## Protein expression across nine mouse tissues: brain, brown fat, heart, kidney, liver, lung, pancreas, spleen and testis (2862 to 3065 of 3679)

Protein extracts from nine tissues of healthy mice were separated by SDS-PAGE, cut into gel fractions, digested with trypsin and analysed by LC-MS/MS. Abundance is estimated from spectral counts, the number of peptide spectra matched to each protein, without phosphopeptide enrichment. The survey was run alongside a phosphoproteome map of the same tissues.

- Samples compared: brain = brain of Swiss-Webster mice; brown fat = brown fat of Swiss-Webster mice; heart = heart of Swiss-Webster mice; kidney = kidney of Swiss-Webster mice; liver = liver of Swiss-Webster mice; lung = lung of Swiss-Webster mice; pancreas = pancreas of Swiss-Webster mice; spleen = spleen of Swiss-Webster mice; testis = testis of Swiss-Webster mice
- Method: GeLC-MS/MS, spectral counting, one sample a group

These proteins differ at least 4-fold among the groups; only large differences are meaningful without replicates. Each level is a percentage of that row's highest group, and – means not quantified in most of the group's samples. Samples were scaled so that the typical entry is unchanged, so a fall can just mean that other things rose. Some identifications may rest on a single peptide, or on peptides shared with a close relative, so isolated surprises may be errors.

gene	protein name	brain	brown fat	heart	kidney	liver	lung	pancreas	spleen	testis
Pacs2	Phosphofurin acidic cluster sorting protein 2	100	9	23	–	–	15	17	–	5
Gsk3a	Glycogen synthase kinase-3 alpha	100	19	30	5	–	26	–	52	73
Cab39l	Calcium-binding protein 39-like	100	9	30	86	31	83	51	33	83
Slc1a4	Neutral amino acid transporter A	100	–	–	5	18	36	26	5	–
Gnaq	Guanine nucleotide-binding protein G(q) subunit alpha	100	38	15	38	24	83	51	56	31
Apba1	Amyloid-beta A4 precursor protein-binding family A member 1	100	–	–	–	–	–	–	–	16
Bcat1	Branched-chain-amino-acid aminotransferase, cytosolic	100	–	–	16	–	–	–	–	–
Thnsl1	Threonine synthase-like 1	100	28	–	5	6	–	–	–	73
Pddc1	Parkinson disease 7 domain-containing protein 1	100	19	8	86	31	52	17	75	47
Osbpl1a	Oxysterol-binding protein-related protein 1	100	19	23	16	37	5	–	–	21
Fsd1	Fibronectin type III and SPRY domain-containing protein 1	100	–	–	–	–	–	–	–	5
Marcksl1	MARCKS-related protein	100	9	–	5	18	15	9	19	52
Rab31	Ras-related protein Rab-31	100	–	15	22	–	77	–	38	78
Vps45	Vacuolar protein sorting-associated protein 45	100	19	8	11	12	31	68	19	31
Iscu	Iron-sulfur cluster assembly enzyme ISCU	100	19	45	70	37	26	9	14	42
Gnaz	Guanine nucleotide-binding protein G(z) subunit alpha	100	–	–	–	–	–	–	5	–
Arhgef11	Rho guanine nucleotide exchange factor (GEF) 11	100	38	38	11	18	67	9	14	99
Ddef2	Arf-GAP with SH3 domain, ANK repeat and PH domain-containing protein 2	100	9	38	–	6	57	9	9	10
2810405K02Rik	Uncharacterized protein C1orf93 homolog	100	66	98	70	49	15	17	52	21
Aqr	RNA helicase aquarius	12	–	–	49	–	21	26	100	100
Sirt1	NAD-dependent protein deacetylase sirtuin-1	–	9	–	–	–	–	–	14	100
Acyp1	Acylphosphatase-1	59	47	15	33	6	16	52	9	100
Ppp4r1	Serine/threonine-protein phosphatase 4 regulatory subunit 1	–	–	30	–	31	21	26	28	100
Ero1l	ERO1-like protein alpha	42	9	8	38	25	47	94	62	100
Osbpl11	Oxysterol-binding protein-related protein 11	12	66	30	22	19	31	–	38	100
Dis3	Exosome complex exonuclease RRP44	6	9	8	33	43	10	9	52	100
Trim36	E3 ubiquitin-protein ligase Trim36	6	–	–	–	–	–	–	–	100
Utp20	Small subunit processome component 20 homolog	–	9	8	5	–	5	–	19	100
Tubgcp2	Gamma-tubulin complex component 2	59	28	–	27	12	21	–	66	100
Ipo11	Importin-11	18	9	15	16	6	5	–	47	100
Sfxn3	Sideroflexin-3	65	19	30	22	–	73	34	33	100
Magohb	Protein mago nashi homolog 2	36	–	23	27	56	73	77	14	100
Nxn	Nucleoredoxin	6	–	–	–	–	10	–	14	100
Aplp2	Amyloid beta precursor like protein 2	89	66	23	–	6	16	–	9	100
Armc4		–	–	–	–	12	–	–	–	100
Necap2	Adaptin ear-binding coat-associated protein 2	24	19	8	55	6	73	34	100	53
M6pr	Cation-dependent mannose-6-phosphate receptor	60	38	8	55	25	52	17	100	26
Unc93b1	Protein unc-93 homolog B1	–	10	23	11	19	16	–	100	–
Sh3bp1	SH3 domain-binding protein 1	6	–	–	5	–	16	–	100	–
Ssrp1	FACT complex subunit SSRP1	–	–	–	5	6	–	–	100	5
Abcb10	ATP-binding cassette sub-family B member 10, mitochondrial	12	67	61	–	6	10	–	100	16
Pik3ap1	Phosphoinositide 3-kinase adapter protein 1	–	–	–	–	37	5	43	100	–
Rasgrp2	RAS guanyl-releasing protein 2	83	–	–	–	–	16	–	100	–
Eif4a3	Eukaryotic initiation factor 4A-III	–	29	15	27	12	26	52	100	48
Ap1g2	AP-1 complex subunit gamma-like 2	6	–	8	5	–	10	34	100	–
Cd38	ADP-ribosyl cyclase/cyclic ADP-ribose hydrolase 1	12	29	30	5	31	31	–	100	–
Smek1	Serine/threonine-protein phosphatase 4 regulatory subunit 3A	12	–	–	22	56	57	17	100	90
Ikbkb	Inhibitor of nuclear factor kappa-B kinase subunit beta	6	–	–	–	6	31	–	100	–
Dnajb4	DnaJ homolog subfamily B member 4	54	10	54	22	12	100	17	58	53
Trip10	Cdc42-interacting protein 4	–	57	31	17	–	100	9	24	16
Ankrd13a	Ankyrin repeat domain-containing protein 13A	6	10	–	6	–	100	–	96	64
Arhgap29	Rho GTPase-activating protein 29	–	10	–	–	6	100	–	–	96
Ptprm	Receptor-type tyrosine-protein phosphatase mu	–	29	38	–	6	100	–	–	5
Erbb2ip	Protein LAP2	6	19	8	6	6	100	–	58	–
Icam2	Intercellular adhesion molecule 2	–	10	46	–	–	100	–	5	–
Glipr2	Golgi-associated plant pathogenesis-related protein 1	–	19	15	11	12	100	26	34	–
Fam40a	Protein FAM40A	84	57	–	28	25	100	35	53	37
Qsox1	Sulfhydryl oxidase 1	–	57	61	33	12	100	9	10	27
Mocos	Molybdenum cofactor sulfurase	–	–	–	–	100	5	–	–	–
Ncrna00117	UPF0566 protein	6	19	46	44	100	21	43	72	21
2010309E21Rik	Protein FAM136A	60	48	54	50	100	16	17	5	64
Acp5	Tartrate-resistant acid phosphatase type 5	–	–	–	6	100	–	–	29	–
Ilvbl	2-hydroxyacyl-CoA lyase 2	36	–	38	22	100	42	78	58	69
AU022252	Uncharacterized protein C1orf50 homolog	12	19	8	28	100	5	–	14	43
Pex5	Peroxisomal targeting signal 1 receptor	36	29	–	39	100	37	17	48	48
Glrx	Glutaredoxin-1	84	38	100	66	50	16	26	10	21
Pm20d2	Xaa-Arg dipeptidase	6	10	100	–	–	5	44	–	–
Akap2	A kinase (PRKA) anchor protein 2 isoform 2	–	67	100	6	–	85	26	–	–
Vtn	Vitronectin	–	96	100	44	88	79	44	19	59
Fn3k	Fructosamine-3-kinase	24	10	100	17	6	5	–	14	–
Rasip1	Ras-interacting protein 1	–	96	100	22	13	58	9	10	5
Htra2	Serine protease HTRA2, mitochondrial	–	87	100	17	13	5	70	43	21
Mff	Mitochondrial fission factor	90	19	100	11	13	48	–	34	32
Folr1	Folate receptor alpha	–	–	–	100	–	–	–	–	11
Pip4k2c	Phosphatidylinositol 5-phosphate 4-kinase type-2 gamma	48	–	15	100	–	32	–	19	32
Glyctk	Glycerate kinase	–	–	–	100	94	–	–	–	11
Ptprk	Receptor-type tyrosine-protein phosphatase kappa	–	–	–	100	–	5	–	–	–
Hpcal1	Hippocalcin-like protein 1	100	40	8	52	45	66	81	45	44
Clta	Clathrin light chain A	100	40	16	52	19	49	27	20	55
Pdcd10	Programmed cell death protein 10	100	20	24	57	19	99	45	75	50
1110067D22Rik	Galectin-related protein A	100	60	32	34	52	60	72	45	17
Gng12	Guanine nucleotide-binding protein G(I)/G(S)/G(O) subunit gamma-12	100	50	8	57	39	44	18	20	72
Clstn1	Calsyntenin-1	100	–	–	–	–	5	–	–	–
Uhrf1bp1l	UHRF1-binding protein 1-like	100	20	–	–	6	27	–	10	83
Saps2	Serine/threonine-protein phosphatase 6 regulatory subunit 2	100	–	16	–	13	5	9	–	33
Scyl2	SCY1-like protein 2	100	40	24	52	65	33	–	30	39
Stam	Signal transducing adapter molecule 1	100	20	40	6	26	71	27	25	17
Gde1	Glycerophosphodiester phosphodiesterase 1	100	–	–	40	–	66	–	5	6
Araf	Serine/threonine-protein kinase A-Raf	100	–	–	29	32	5	–	25	–
Avl9	Late secretory pathway protein AVL9 homolog	100	–	–	–	–	11	18	5	11
Ocrl	Inositol polyphosphate 5-phosphatase OCRL	100	–	–	–	–	5	–	–	–
Braf	Serine/threonine-protein kinase B-raf	100	–	–	–	–	11	–	–	6
Gaa	Lysosomal alpha-glucosidase	100	30	8	86	97	27	9	50	94
Pip4k2b	Phosphatidylinositol 5-phosphate 4-kinase type-2 beta	100	–	8	6	–	22	–	55	6
Mark2	Serine/threonine-protein kinase MARK2	100	–	8	17	–	–	9	25	44
Ptgds	Prostaglandin-H2 D-isomerase	100	–	–	17	–	–	–	–	–
Nif3l1	NIF3-like protein 1	100	10	16	23	32	27	9	60	61
4930572J05Rik	UPF0670 protein C8orf55 homolog	75	–	24	63	–	11	–	100	6
Cd2ap	CD2-associated protein	–	30	32	57	20	60	45	100	50
2700029M09Rik	UPF0609 protein C4orf27 homolog	–	–	–	–	–	5	–	100	55
Eraf	Alpha-hemoglobin-stabilizing protein	–	10	–	–	13	16	–	100	–
Igtp	Immunity-related GTPase family M protein 3	–	10	24	17	59	27	–	100	–
Elp2	Elongator complex protein 2	31	10	8	11	39	–	54	100	50
Nup160	Nuclear pore complex protein Nup160	6	10	8	11	7	27	27	100	39
Rnf40	E3 ubiquitin-protein ligase BRE1B	19	10	24	11	39	27	36	100	39
Gga2	ADP-ribosylation factor-binding protein GGA2	–	–	8	29	–	16	45	100	–
Ano6	Anoctamin-6	–	50	16	98	–	99	45	100	11
2310003C23Rik	Protein C20orf11 homolog	69	10	32	23	26	27	9	100	61
Alox12	Polyunsaturated fatty acid lipoxygenase ALOX12	–	–	–	–	–	22	–	100	–
Ddx19a	ATP-dependent RNA helicase DDX19A	44	30	56	11	20	60	81	100	33
Nub1	NEDD8 ultimate buster 1	25	20	16	23	46	66	18	100	22
Mrpl11	Large ribosomal subunit protein uL11m	38	100	72	81	65	5	9	45	17
Mcat	Malonyl-CoA-acyl carrier protein transacylase, mitochondrial	25	100	48	35	39	5	9	5	17
Chchd6	MICOS complex subunit Mic25	31	100	96	63	7	16	9	–	44
Oxsr1	Serine/threonine-protein kinase OSR1	31	100	64	69	52	82	9	70	44
Sypl2	Synaptophysin-like protein 2	–	100	–	35	–	5	–	–	–
S100a1	Protein S100-A1	56	100	56	63	20	33	9	–	17
Timm13	Mitochondrial import inner membrane translocase subunit Tim13	38	100	48	46	65	5	63	5	39
Serhl	Serine hydrolase-like protein	–	100	72	46	26	11	–	5	–
Bcs1l	Mitochondrial chaperone BCS1	31	100	56	46	26	11	36	15	28
Mms19	MMS19 nucleotide excision repair protein homolog	31	20	24	46	78	33	36	85	100
Ttc12	Tetratricopeptide repeat protein 12	–	–	32	–	7	–	–	–	100
Spg11	Spatacsin	13	–	16	29	52	28	18	45	100
Wdr77	Methylosome protein WDR77	50	20	–	29	46	11	45	40	100
2310079N02Rik	Nucleoside-triphosphatase C1orf57 homolog	25	–	24	29	52	33	73	45	100
Sf3a3	Splicing factor 3A subunit 3	–	10	–	–	–	11	–	75	100
Rimbp3	RIMS-binding protein 3	6	–	–	–	–	–	–	–	100
Arl6	ADP-ribosylation factor-like protein 6	69	50	32	81	26	11	9	20	100
Hsdl1	Inactive hydroxysteroid dehydrogenase-like protein 1	75	10	56	23	–	55	9	45	100
Pex14	Peroxisomal membrane protein PEX14	13	80	8	46	65	17	–	40	100
Nt5c3l	30 kDa protein	25	–	32	12	7	44	18	45	100
Dnmbp	Dynamin-binding protein	–	10	8	6	7	17	9	–	100
Fam98b	Protein FAM98B	38	–	–	35	20	22	36	70	100
Nfatc2ip	NFATC2-interacting protein	–	–	–	6	–	–	–	25	100
Wwc2	Protein WWC2	–	10	–	–	–	50	–	–	100
Exoc2	Exocyst complex component 2	94	50	24	69	26	99	54	60	100
Tbcel	Tubulin-specific chaperone cofactor E-like protein	25	–	–	17	20	39	–	65	100
Ddx46	Probable ATP-dependent RNA helicase DDX46	–	20	–	29	–	–	27	95	100
Sh3glb1	Endophilin-B1	44	80	32	29	7	99	18	65	100
Gtl3	UPF0468 protein C16orf80 homolog	38	–	–	6	–	28	–	35	100
Vprbp	Protein VPRBP	13	–	8	–	–	11	27	10	100
LOC100046871	GPI transamidase component PIG-T	6	–	–	6	13	17	–	20	100
Ddx20	Probable ATP-dependent RNA helicase DDX20	–	10	8	6	–	–	9	5	100
Trappc4	Trafficking protein particle complex subunit 4	88	50	16	58	72	44	54	55	100
Ppfia1	Liprin-alpha 1	–	10	8	17	7	61	100	25	22
Gm10443	40S ribosomal protein S28	19	30	24	35	59	28	100	30	50
Gm13072	TRM112-like protein	31	–	–	23	13	28	100	15	72
Stx5a	Syntaxin-5	19	–	8	17	65	33	100	40	17
Gm4987		13	20	–	46	59	28	100	20	6
Adpgk	ADP-dependent glucokinase	13	20	8	6	20	39	100	70	78
Arfip2	Arfaptin-2	88	–	–	17	–	6	100	5	17
Larp4	La-related protein 4	–	20	–	6	26	–	100	5	11
Cstb	Cystatin-B	44	20	32	52	52	61	100	40	50
Arid1a	AT-rich interactive domain-containing protein 1A	94	10	16	–	–	33	100	20	28
Tbc1d9b	TBC1 domain family member 9B	69	40	64	40	7	61	100	40	28
Fam114a1	Protein Noxp20	–	10	16	–	98	55	100	15	6
Ap3m1	AP-3 complex subunit mu-1	13	–	–	52	–	11	100	45	39
Nudt5	ADP-sugar pyrophosphatase	69	60	32	58	52	33	100	85	11
Ergic1	Endoplasmic reticulum-Golgi intermediate compartment protein 1	75	10	16	52	72	44	100	15	11
Gm5978	hypothetical protein isoform 1	19	20	16	29	26	28	100	35	11
Efemp1	EGF-containing fibulin-like extracellular matrix protein 1	–	–	24	6	–	100	–	46	22
Pon2	Serum paraoxonase/arylesterase 2	32	–	16	17	59	100	18	71	6
P4ha1	Prolyl 4-hydroxylase subunit alpha-1	6	30	73	35	7	100	–	30	50
Plcb4		51	51	97	–	7	100	27	15	11
Fkbp9	Peptidyl-prolyl cis-trans isomerase FKBP9	–	20	8	17	–	100	9	–	62
Bicd2	Protein bicaudal D homolog 2	6	–	73	–	–	100	–	46	11
Eln	Elastin	–	–	–	–	–	100	–	5	6
9030624J02Rik	UPF0505 protein C16orf62 homolog	51	51	49	100	93	79	9	67	34
Mpv17	Mitochondrial inner membrane protein Mpv17	–	41	65	100	73	34	9	5	17
Pyroxd2	Pyridine nucleotide-disulfide oxidoreductase domain-containing protein 2	6	10	–	100	20	–	–	–	17
Ccdc90a	Coiled-coil domain-containing protein 90A, mitochondrial	–	92	90	100	40	22	–	15	–
Heatr5a	HEAT repeat-containing protein 5A	6	10	49	100	20	62	19	77	51
Znfx1	NFX1-type zinc finger-containing protein 1	45	20	25	100	13	39	19	97	51
Gpx3	Glutathione peroxidase 3	–	41	90	100	13	51	9	15	28
Slco1a6	Solute carrier organic anion transporter family member 1A6	–	–	–	88	100	–	9	–	–
Pmvk	Phosphomevalonate kinase	26	20	–	18	100	17	19	36	34
Mrpl44	Large ribosomal subunit protein mL44	26	83	100	48	34	–	–	10	12
Uqcc	Ubiquinol-cytochrome c reductase complex chaperone CBP3 homolog	59	73	100	42	27	11	–	–	23
B230120H23Rik	Mitogen-activated protein kinase kinase kinase MLT	–	–	100	–	–	57	–	5	–
Mrpl19	Large ribosomal subunit protein bL19m	52	63	100	42	68	–	–	26	12
Vldlr	Very low-density lipoprotein receptor	33	63	100	6	–	–	–	–	–
Ndufaf4	NADH dehydrogenase [ubiquinone] 1 alpha subcomplex assembly factor 4	46	73	100	72	48	11	57	37	23
4930455C21Rik	Transmembrane protein C3orf1 homolog	7	21	100	24	7	–	–	5	6
Actc1	Actin, alpha cardiac muscle 1	–	–	100	12	–	11	–	37	17
Snta1	Alpha-1-syntrophin	59	–	100	12	–	11	–	–	6
Psmd8	26S proteasome non-ATPase regulatory subunit 8	65	21	100	54	61	80	66	78	87
Ppp6c	Serine/threonine-protein phosphatase 6 catalytic subunit	86	11	50	67	55	64	10	100	70
Dhx36	ATP-dependent DNA/RNA helicase DHX36	20	53	8	18	96	69	95	100	58
Raly	RNA-binding protein Raly	–	–	–	6	–	23	29	100	–
Ada	Adenosine deaminase	–	–	–	6	14	35	48	100	12
Hmgb3	High mobility group protein B3	72	21	50	54	21	75	19	100	82
Casp8	Caspase-8	–	–	–	6	21	40	–	100	–
Plekho2	Pleckstrin homology domain-containing family O member 2	7	11	17	–	21	69	–	100	64
Map4k1	Mitogen-activated protein kinase kinase kinase kinase 1	–	–	–	–	–	–	–	100	6
Trmt2a	tRNA (uracil-5-)-methyltransferase homolog A	–	–	–	6	–	35	57	100	18
LOC100048807	Platelet glycoprotein Ib alpha chain	–	–	8	–	7	29	–	100	–
Dnajc2	DnaJ homolog subfamily C member 2	7	–	–	24	27	29	19	100	76
Hspa14	Heat shock 70 kDa protein 14	–	–	–	12	14	6	–	64	100
Mtr	Methionine synthase	–	53	–	18	14	23	38	64	100
Ppp3r2	Calcineurin subunit B type 2	20	–	–	–	–	–	–	–	100
Kdm1	Lysine-specific histone demethylase 1	27	42	8	37	28	47	–	90	100
Ppp4c	Serine/threonine-protein phosphatase 4 catalytic subunit	33	–	–	18	14	41	58	85	100
Arih2	E3 ubiquitin-protein ligase ARIH2	7	–	8	18	14	12	10	37	100
Soat1	Sterol O-acyltransferase 1	–	–	–	–	–	35	–	21	100